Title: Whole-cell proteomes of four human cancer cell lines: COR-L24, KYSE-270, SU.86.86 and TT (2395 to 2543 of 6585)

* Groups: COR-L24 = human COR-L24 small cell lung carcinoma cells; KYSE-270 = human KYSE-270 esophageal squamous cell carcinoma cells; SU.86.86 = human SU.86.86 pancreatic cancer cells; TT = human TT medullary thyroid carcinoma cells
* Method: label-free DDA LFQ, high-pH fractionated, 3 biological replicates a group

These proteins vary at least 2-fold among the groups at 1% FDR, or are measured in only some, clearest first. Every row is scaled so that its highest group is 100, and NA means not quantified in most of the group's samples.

Exostosin-like 3 (EXTL3): COR-L24 = 100, KYSE-270 = 98, SU.86.86 = 15, TT = 47; Centrosomal protein of 290 kDa (CEP290): COR-L24 = 100, KYSE-270 = 12, SU.86.86 = 4, TT = 2; Prefoldin subunit 3 (VBP1): COR-L24 = 100, KYSE-270 = 43, SU.86.86 = 21, TT = 90; Sterile alpha motif domain-containing protein 9 (SAMD9): COR-L24 = 15, KYSE-270 = 100, SU.86.86 = 98, TT = 5; Kin of IRRE-like protein 2 (KIRREL2): COR-L24 = 100, KYSE-270 = 9, SU.86.86 = 7, TT = 11; Serine/threonine-protein phosphatase 2A activator (PTPA): COR-L24 = 100, KYSE-270 = 26, SU.86.86 = 21, TT = 72; Sorting nexin-15 (SNX15): COR-L24 = 100, KYSE-270 = 29, SU.86.86 = 22, TT = 74; Retinol dehydrogenase 11 (RDH11): COR-L24 = 26, KYSE-270 = 53, SU.86.86 = 100, TT = 71; GMP reductase 2 (GMPR2): COR-L24 = 63, KYSE-270 = 21, SU.86.86 = 16, TT = 100; Tyrosine--tRNA ligase, mitochondrial (YARS2): COR-L24 = 23, KYSE-270 = 62, SU.86.86 = 100, TT = 28; Trifunctional enzyme subunit beta, mitochondrial (HADHB): COR-L24 = 29, KYSE-270 = 87, SU.86.86 = 100, TT = 88; Huntingtin (HTT): COR-L24 = 33, KYSE-270 = 26, SU.86.86 = 19, TT = 100; CAAX prenyl protease 2 (RCE1): COR-L24 = 32, KYSE-270 = 100, SU.86.86 = 50, TT = 11; Proline-, glutamic acid- and leucine-rich protein 1 (PELP1): COR-L24 = 26, KYSE-270 = 100, SU.86.86 = 71, TT = 25; N-acetylglucosamine-6-phosphate deacetylase (AMDHD2): COR-L24 = 28, KYSE-270 = 32, SU.86.86 = 16, TT = 100; Dynactin subunit 2 (DCTN2): COR-L24 = 100, KYSE-270 = 48, SU.86.86 = 26, TT = 76; DnaJ homolog subfamily A member 4 (DNAJA4): COR-L24 = 74, KYSE-270 = 15, SU.86.86 = 38, TT = 100; Pleckstrin homology domain-containing family A member 5 (PLEKHA5): COR-L24 = 36, KYSE-270 = 56, SU.86.86 = 100, TT = 25; Rho guanine nucleotide exchange factor 2 (ARHGEF2): COR-L24 = 79, KYSE-270 = 29, SU.86.86 = 41, TT = 100; ADP/ATP translocase 2 (SLC25A5): COR-L24 = 24, KYSE-270 = 100, SU.86.86 = 32, TT = 48; Protocadherin beta-10 (PCDHB10): COR-L24 = 8, KYSE-270 = NA, SU.86.86 = NA, TT = 100; Ubiquitin-like-conjugating enzyme ATG3 (ATG3): COR-L24 = 100, KYSE-270 = 29, SU.86.86 = 25, TT = 50; Latent-transforming growth factor beta-binding protein 4 (LTBP4): COR-L24 = 60, KYSE-270 = 10, SU.86.86 = 100, TT = NA; Tyrosine-protein kinase Fyn (FYN): COR-L24 = 100, KYSE-270 = 4, SU.86.86 = 11, TT = 38; Septin-8 (SEPTIN8): COR-L24 = 100, KYSE-270 = 73, SU.86.86 = 57, TT = 24; MYG1 exonuclease (MYG1): COR-L24 = 100, KYSE-270 = 33, SU.86.86 = 24, TT = 69; Deoxyribonuclease TATDN1 (TATDN1): COR-L24 = 19, KYSE-270 = 38, SU.86.86 = 53, TT = 100; Leucine-rich repeat-containing protein 1 (LRRC1): COR-L24 = 25, KYSE-270 = 100, SU.86.86 = 53, TT = 24; High mobility group protein HMG-I/HMG-Y (HMGA1): COR-L24 = 28, KYSE-270 = 28, SU.86.86 = 100, TT = 27.
Thimet oligopeptidase (THOP1): COR-L24 = 100, KYSE-270 = 26, SU.86.86 = 35, TT = 58; Glucose-6-phosphate isomerase (GPI): COR-L24 = 100, KYSE-270 = 40, SU.86.86 = 25, TT = 55; Uncharacterized aarF domain-containing protein kinase 5 (ADCK5): COR-L24 = 10, KYSE-270 = 15, SU.86.86 = 17, TT = 100; Centrosomal protein of 55 kDa (CEP55): COR-L24 = 100, KYSE-270 = 14, SU.86.86 = 13, TT = 11; Myosin-10 (MYH10): COR-L24 = 100, KYSE-270 = 95, SU.86.86 = 32, TT = 55; Kinesin-like protein KIF3B (KIF3B): COR-L24 = 100, KYSE-270 = 27, SU.86.86 = 18, TT = 94; Thioredoxin reductase 2, mitochondrial (TXNRD2): COR-L24 = 17, KYSE-270 = 40, SU.86.86 = 100, TT = 62; tRNA (guanine(26)-N(2))-dimethyltransferase (TRMT1): COR-L24 = 25, KYSE-270 = 100, SU.86.86 = 83, TT = 23; Dedicator of cytokinesis protein 1 (DOCK1): COR-L24 = 100, KYSE-270 = 94, SU.86.86 = NA, TT = 10; Autophagy-related protein 101 (ATG101): COR-L24 = 100, KYSE-270 = 14, SU.86.86 = 20, TT = 29; ATP synthase F(1) complex subunit gamma, mitochondrial (ATP5F1C): COR-L24 = 23, KYSE-270 = 56, SU.86.86 = 41, TT = 100; Protein argonaute-3 (AGO3): COR-L24 = 100, KYSE-270 = 22, SU.86.86 = 32, TT = 43; EH domain-binding protein 1 (EHBP1): COR-L24 = 100, KYSE-270 = 15, SU.86.86 = 36, TT = 74; Mitochondrial import inner membrane translocase subunit Tim10 (TIMM10): COR-L24 = 22, KYSE-270 = 95, SU.86.86 = 100, TT = 48; Large neutral amino acids transporter small subunit 3 (SLC43A1): COR-L24 = 100, KYSE-270 = 14, SU.86.86 = NA, TT = 19; Transcription factor ETV6 (ETV6): COR-L24 = NA, KYSE-270 = 37, SU.86.86 = 100, TT = 16; Leukocyte receptor cluster member 9 (LENG9): COR-L24 = 9, KYSE-270 = 100, SU.86.86 = 32, TT = NA; Protein FAM3C (FAM3C): COR-L24 = 31, KYSE-270 = 22, SU.86.86 = 58, TT = 100; Adenine phosphoribosyltransferase (APRT): COR-L24 = 24, KYSE-270 = 47, SU.86.86 = 37, TT = 100; E3 ubiquitin-protein ligase TTC3 (TTC3): COR-L24 = 6, KYSE-270 = 5, SU.86.86 = NA, TT = 100; Uridine 5'-monophosphate synthase (UMPS): COR-L24 = 100, KYSE-270 = 55, SU.86.86 = 26, TT = 51; Stearoyl-CoA desaturase (SCD): COR-L24 = 55, KYSE-270 = 100, SU.86.86 = 23, TT = 12; Interferon regulatory factor 6 (IRF6): COR-L24 = 100, KYSE-270 = 36, SU.86.86 = NA, TT = 9; Dual specificity protein phosphatase 3 (DUSP3): COR-L24 = 100, KYSE-270 = 22, SU.86.86 = 30, TT = 85; MFS-type transporter SLC18B1 (SLC18B1): COR-L24 = 14, KYSE-270 = 38, SU.86.86 = 90, TT = 100; Histone deacetylase 7 (HDAC7): COR-L24 = 16, KYSE-270 = 58, SU.86.86 = 100, TT = 43; Telomerase Cajal body protein 1 (WRAP53): COR-L24 = 63, KYSE-270 = 100, SU.86.86 = 77, TT = 11; Ubiquitin-conjugating enzyme E2 variant 2 (UBE2V2): COR-L24 = 38, KYSE-270 = 18, SU.86.86 = 22, TT = 100; Mannose-1-phosphate guanylyltransferase catalytic subunit beta (GMPPB): COR-L24 = 96, KYSE-270 = 24, SU.86.86 = 54, TT = 100.
Exosome complex exonuclease RRP44 (DIS3): COR-L24 = 29, KYSE-270 = 79, SU.86.86 = 100, TT = 33; NAD-dependent protein deacetylase sirtuin-2 (SIRT2): COR-L24 = 100, KYSE-270 = 14, SU.86.86 = 71, TT = 48; H(+)/Cl(-) exchange transporter 6 (CLCN6): COR-L24 = 100, KYSE-270 = 12, SU.86.86 = NA, TT = 8; Mismatch repair endonuclease PMS2 (PMS2): COR-L24 = 20, KYSE-270 = 100, SU.86.86 = 37, TT = NA; Thymidylate synthase (TYMS): COR-L24 = 100, KYSE-270 = 30, SU.86.86 = 23, TT = 10; Tastin (TROAP): COR-L24 = 100, KYSE-270 = 5, SU.86.86 = 6, TT = NA; TP53-binding protein 1 (TP53BP1): COR-L24 = 30, KYSE-270 = 59, SU.86.86 = 36, TT = 100; Ral GTPase-activating protein subunit alpha-1 (RALGAPA1): COR-L24 = 73, KYSE-270 = 5, SU.86.86 = 11, TT = 100; Poliovirus receptor (PVR): COR-L24 = 22, KYSE-270 = 37, SU.86.86 = 82, TT = 100; Ragulator complex protein LAMTOR4 (LAMTOR4): COR-L24 = 23, KYSE-270 = 19, SU.86.86 = 43, TT = 100; Ran-binding protein 6 (RANBP6): COR-L24 = 82, KYSE-270 = 100, SU.86.86 = 17, TT = 57; Kazrin (KAZN): COR-L24 = 8, KYSE-270 = 13, SU.86.86 = NA, TT = 100; Huntingtin-interacting protein 1-related protein (HIP1R): COR-L24 = 100, KYSE-270 = 39, SU.86.86 = 27, TT = 58; Protein Hook homolog 1 (HOOK1): COR-L24 = 100, KYSE-270 = 59, SU.86.86 = 22, TT = 76; SH3 domain-binding glutamic acid-rich-like protein 3 (SH3BGRL3): COR-L24 = 100, KYSE-270 = 14, SU.86.86 = 13, TT = 13; U3 small nucleolar RNA-associated protein 18 homolog (UTP18): COR-L24 = 23, KYSE-270 = 100, SU.86.86 = 93, TT = 36; 2-(3-amino-3-carboxypropyl)histidine synthase subunit 1 (DPH1): COR-L24 = 92, KYSE-270 = 66, SU.86.86 = 8, TT = 100; Transmembrane protein 214 (TMEM214): COR-L24 = 28, KYSE-270 = 78, SU.86.86 = 100, TT = 35; Tumor necrosis factor alpha-induced protein 8 (TNFAIP8): COR-L24 = 100, KYSE-270 = 5, SU.86.86 = 14, TT = 38; Transcription initiation factor TFIID subunit 12 (TAF12): COR-L24 = 15, KYSE-270 = 100, SU.86.86 = 86, TT = 49; Glia maturation factor beta (GMFB): COR-L24 = 100, KYSE-270 = 31, SU.86.86 = 21, TT = 69; Ephrin type-B receptor 3 (EPHB3): COR-L24 = 17, KYSE-270 = 32, SU.86.86 = 14, TT = 100; Ubiquitin-associated protein 1 (UBAP1): COR-L24 = 100, KYSE-270 = 7, SU.86.86 = 5, TT = 10; WD repeat-containing protein 91 (WDR91): COR-L24 = 100, KYSE-270 = 13, SU.86.86 = NA, TT = 8; Proton-activated chloride channel (PACC1): COR-L24 = 100, KYSE-270 = 78, SU.86.86 = 49, TT = 17; Cytoskeleton-associated protein 4 (CKAP4): COR-L24 = 30, KYSE-270 = 45, SU.86.86 = 100, TT = 50; BCL2/adenovirus E1B 19 kDa protein-interacting protein 3 (BNIP3): COR-L24 = 100, KYSE-270 = 21, SU.86.86 = NA, TT = 28; FAD-dependent oxidoreductase domain-containing protein 2 (FOXRED2): COR-L24 = 35, KYSE-270 = 27, SU.86.86 = 10, TT = 100; Translocon-associated protein subunit delta (SSR4): COR-L24 = 25, KYSE-270 = 57, SU.86.86 = 48, TT = 100.
Lipoyl synthase, mitochondrial (LIAS): COR-L24 = 11, KYSE-270 = 100, SU.86.86 = 48, TT = NA; Sodium/calcium exchanger 1 (SLC8A1): COR-L24 = 100, KYSE-270 = 76, SU.86.86 = NA, TT = 12; Ankyrin repeat domain-containing protein SOWAHA (SOWAHA): COR-L24 = 100, KYSE-270 = 69, SU.86.86 = 69, TT = 14; Vacuolar protein-sorting-associated protein 36 (VPS36): COR-L24 = 65, KYSE-270 = 23, SU.86.86 = 16, TT = 100; Cytochrome c oxidase subunit 5B, mitochondrial (COX5B): COR-L24 = 25, KYSE-270 = 100, SU.86.86 = 48, TT = 69; SHC SH2 domain-binding protein 1 (SHCBP1): COR-L24 = NA, KYSE-270 = 95, SU.86.86 = 100, TT = 8; Microfibril-associated glycoprotein 3 (MFAP3): COR-L24 = 100, KYSE-270 = 41, SU.86.86 = 31, TT = 13; 28S rRNA (cytosine-C(5))-methyltransferase (NSUN5): COR-L24 = 45, KYSE-270 = 86, SU.86.86 = 100, TT = 25; AP2-associated protein kinase 1 (AAK1): COR-L24 = 100, KYSE-270 = 24, SU.86.86 = 30, TT = 45; Ras-related protein R-Ras (RRAS): COR-L24 = 25, KYSE-270 = 87, SU.86.86 = 100, TT = 20; Man(5)GlcNAc(2)-PP-dolichol translocation protein RFT1 (RFT1): COR-L24 = 14, KYSE-270 = 25, SU.86.86 = 100, TT = 18; Rhomboid domain-containing protein 2 (RHBDD2): COR-L24 = 100, KYSE-270 = 9, SU.86.86 = 25, TT = 60; Endoplasmic reticulum aminopeptidase 2 (ERAP2): COR-L24 = 23, KYSE-270 = NA, SU.86.86 = 100, TT = 50; Seizure 6-like protein 2 (SEZ6L2): COR-L24 = 86, KYSE-270 = 20, SU.86.86 = 25, TT = 100; Tetratricopeptide repeat protein 19, mitochondrial (TTC19): COR-L24 = 25, KYSE-270 = 58, SU.86.86 = 49, TT = 100; Ribonucleoside-diphosphate reductase subunit M2 (RRM2): COR-L24 = 100, KYSE-270 = 25, SU.86.86 = 47, TT = 54; RNA-binding motif, single-stranded-interacting protein 2 (RBMS2): COR-L24 = NA, KYSE-270 = 19, SU.86.86 = 100, TT = 8; Elongator complex protein 1 (ELP1): COR-L24 = 100, KYSE-270 = 54, SU.86.86 = 22, TT = 30; Vesicle-fusing ATPase (NSF): COR-L24 = 66, KYSE-270 = 32, SU.86.86 = 27, TT = 100; Protein FAM200C (FAM200C): COR-L24 = 100, KYSE-270 = 10, SU.86.86 = NA, TT = 21; Probable ATP-dependent RNA helicase DDX52 (DDX52): COR-L24 = 31, KYSE-270 = 100, SU.86.86 = 90, TT = 25; Large ribosomal subunit protein mL51 (MRPL51): COR-L24 = 19, KYSE-270 = 100, SU.86.86 = 44, TT = 37; Large ribosomal subunit protein eL33 (RPL35A): COR-L24 = 28, KYSE-270 = 82, SU.86.86 = 100, TT = 63; NF-kappa-B-repressing factor (NKRF): COR-L24 = 25, KYSE-270 = 100, SU.86.86 = 39, TT = 30; Rho guanine nucleotide exchange factor 17 (ARHGEF17): COR-L24 = 100, KYSE-270 = 17, SU.86.86 = 48, TT = 100; Vacuolar protein sorting-associated protein 4B (VPS4B): COR-L24 = 100, KYSE-270 = 26, SU.86.86 = 26, TT = 52; FAST kinase domain-containing protein 5, mitochondrial (FASTKD5): COR-L24 = 27, KYSE-270 = 100, SU.86.86 = 24, TT = 37; COX assembly mitochondrial protein 2 homolog (CMC2): COR-L24 = 11, KYSE-270 = 20, SU.86.86 = 42, TT = 100; Coiled-coil domain-containing protein 6 (CCDC6): COR-L24 = 78, KYSE-270 = 24, SU.86.86 = 36, TT = 100.
Mediator of RNA polymerase II transcription subunit 20 (MED20): COR-L24 = 22, KYSE-270 = 97, SU.86.86 = 100, TT = 24; Cyclin-A2 (CCNA2): COR-L24 = 100, KYSE-270 = 36, SU.86.86 = 71, TT = 19; Large subunit GTPase 1 homolog (LSG1): COR-L24 = 40, KYSE-270 = 100, SU.86.86 = 73, TT = 24; ERO1-like protein alpha (ERO1A): COR-L24 = 31, KYSE-270 = 49, SU.86.86 = 100, TT = 38; Sorting nexin-5 (SNX5): COR-L24 = 100, KYSE-270 = 47, SU.86.86 = 26, TT = 91; Myotubularin-related protein 13 (SBF2): COR-L24 = 28, KYSE-270 = 30, SU.86.86 = 10, TT = 100; Zinc finger transcription factor Trps1 (TRPS1): COR-L24 = NA, KYSE-270 = 100, SU.86.86 = 5, TT = NA; Mediator of RNA polymerase II transcription subunit 9 (MED9): COR-L24 = 100, KYSE-270 = 26, SU.86.86 = 28, TT = 9; ADP-ribosylation factor-like protein 15 (ARL15): COR-L24 = 77, KYSE-270 = 55, SU.86.86 = 13, TT = 100; Migration and invasion enhancer 1 (MIEN1): COR-L24 = 46, KYSE-270 = NA, SU.86.86 = 15, TT = 100; Trinucleotide repeat-containing gene 18 protein (TNRC18): COR-L24 = 78, KYSE-270 = 100, SU.86.86 = 52, TT = 5; Synaptotagmin-13 (SYT13): COR-L24 = 100, KYSE-270 = NA, SU.86.86 = NA, TT = 24; Glycogen synthase kinase-3 beta (GSK3B): COR-L24 = 100, KYSE-270 = 29, SU.86.86 = 27, TT = 64; GRAM domain-containing protein 4 (GRAMD4): COR-L24 = 100, KYSE-270 = NA, SU.86.86 = 83, TT = 12; Four and a half LIM domains protein 3 (FHL3): COR-L24 = 100, KYSE-270 = 40, SU.86.86 = 11, TT = 37; FAST kinase domain-containing protein 2, mitochondrial (FASTKD2): COR-L24 = 28, KYSE-270 = 91, SU.86.86 = 100, TT = 42; SLAIN motif-containing protein 2 (SLAIN2): COR-L24 = 27, KYSE-270 = 21, SU.86.86 = 57, TT = 100; Protein phosphatase 3 catalytic subunit alpha (PPP3CA): COR-L24 = 29, KYSE-270 = 26, SU.86.86 = 83, TT = 100; E3 ubiquitin-protein ligase RNFT1 (RNFT1): COR-L24 = 6, KYSE-270 = 100, SU.86.86 = NA, TT = NA; Glutamyl-tRNA(Gln) amidotransferase subunit C, mitochondrial (GATC): COR-L24 = 20, KYSE-270 = 81, SU.86.86 = 100, TT = 51; Alpha/beta hydrolase domain-containing protein 17C (ABHD17C): COR-L24 = 24, KYSE-270 = 12, SU.86.86 = 40, TT = 100; Nucleolar protein 6 (NOL6): COR-L24 = 24, KYSE-270 = 100, SU.86.86 = 82, TT = 31; U8 snoRNA-decapping enzyme (NUDT16): COR-L24 = 100, KYSE-270 = 62, SU.86.86 = 15, TT = 69; Engulfment and cell motility protein 1 (ELMO1): COR-L24 = 16, KYSE-270 = 22, SU.86.86 = 14, TT = 100; Ribosome biogenesis protein BMS1 homolog (BMS1): COR-L24 = 24, KYSE-270 = 100, SU.86.86 = 53, TT = 29; Nuclear pore complex protein Nup153 (NUP153): COR-L24 = 35, KYSE-270 = 100, SU.86.86 = 31, TT = 40; V-type proton ATPase subunit C 1 (ATP6V1C1): COR-L24 = 52, KYSE-270 = 31, SU.86.86 = 24, TT = 100; HAUS augmin-like complex subunit 1 (HAUS1): COR-L24 = 100, KYSE-270 = 25, SU.86.86 = 5, TT = 17; Glutathione reductase, mitochondrial (GSR): COR-L24 = 100, KYSE-270 = 28, SU.86.86 = 44, TT = 42.
Tyrosine-protein phosphatase non-receptor type 2 (PTPN2): COR-L24 = 22, KYSE-270 = 76, SU.86.86 = 100, TT = 29; Signal-induced proliferation-associated 1-like protein 2 (SIPA1L2): COR-L24 = 65, KYSE-270 = 10, SU.86.86 = NA, TT = 100; Major facilitator superfamily domain-containing protein 6 (MFSD6): COR-L24 = 100, KYSE-270 = 13, SU.86.86 = 45, TT = 51; Putative nucleotidyltransferase MAB21L1 (MAB21L1/MAB21L2): COR-L24 = 100, KYSE-270 = 7, SU.86.86 = NA, TT = NA.